# Root glucosinolates in clubroot-resistant and clubroot-susceptible Brassica napus lines over the first week after Plasmodiophora brassicae inoculation

Clubroot is a root disease of brassicas caused by Plasmodiophora brassicae, a soil-borne protist that can only grow inside living host cells. Roots of a resistant and a susceptible doubled-haploid oilseed rape line were harvested 1, 4 and 7 days after inoculation with pathotype 3H or left uninoculated, and their glucosinolates were measured by reversed-phase LC-MS. Glucosinolates are sulfur-containing defence compounds of the cabbage family. They come in aliphatic, aromatic and indole forms, made from different amino acids.

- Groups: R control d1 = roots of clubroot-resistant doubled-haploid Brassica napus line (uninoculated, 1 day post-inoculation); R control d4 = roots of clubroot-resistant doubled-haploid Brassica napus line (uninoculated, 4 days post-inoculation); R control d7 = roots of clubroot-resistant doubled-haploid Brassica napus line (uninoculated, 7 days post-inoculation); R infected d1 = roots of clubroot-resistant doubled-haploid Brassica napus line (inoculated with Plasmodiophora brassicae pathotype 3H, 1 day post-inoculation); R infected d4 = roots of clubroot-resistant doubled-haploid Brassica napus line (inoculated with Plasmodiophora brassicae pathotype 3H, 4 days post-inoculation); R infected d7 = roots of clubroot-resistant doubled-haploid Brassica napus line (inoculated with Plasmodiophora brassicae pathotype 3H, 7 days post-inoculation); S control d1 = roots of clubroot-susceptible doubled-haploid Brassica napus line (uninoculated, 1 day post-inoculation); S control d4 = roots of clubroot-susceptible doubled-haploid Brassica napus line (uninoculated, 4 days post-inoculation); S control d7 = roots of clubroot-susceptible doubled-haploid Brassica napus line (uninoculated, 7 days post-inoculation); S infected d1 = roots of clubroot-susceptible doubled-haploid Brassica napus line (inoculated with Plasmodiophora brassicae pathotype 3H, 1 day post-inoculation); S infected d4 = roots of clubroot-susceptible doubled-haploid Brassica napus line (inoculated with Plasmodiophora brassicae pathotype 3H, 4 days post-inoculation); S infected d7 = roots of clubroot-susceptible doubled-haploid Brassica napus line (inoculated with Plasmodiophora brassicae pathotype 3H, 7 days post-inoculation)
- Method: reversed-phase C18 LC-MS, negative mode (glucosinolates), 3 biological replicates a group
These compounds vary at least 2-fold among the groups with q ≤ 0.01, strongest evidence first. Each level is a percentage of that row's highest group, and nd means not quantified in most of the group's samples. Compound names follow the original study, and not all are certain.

Metabolite,R control d1,R control d4,R control d7,R infected d1,R infected d4,R infected d7,S control d1,S control d4,S control d7,S infected d1,S infected d4,S infected d7
Gluconapin,4,3,6,1,<1,7,21,53,100,21,82,45
4-Hydroxyglucobrassicin,3,7,14,3,3,32,16,100,90,26,60,46
Neoglucobrassicin,5,7,19,4,3,29,18,100,94,12,93,41
Gluconasturtiin,3,5,7,2,2,27,10,100,96,8,81,53
Glucobrassicin,8,8,13,4,3,25,23,100,86,18,80,51

Across every time point and in both control and inoculated roots, the susceptible line carries higher levels than the resistant line of five glucosinolates. This spans aliphatic gluconapin, aromatic gluconasturtiin and the indole glucosinolates. The two lines differ in genetic background beyond their resistance, so this contrast reflects genotype rather than infection, and replicates from independent experiments vary considerably.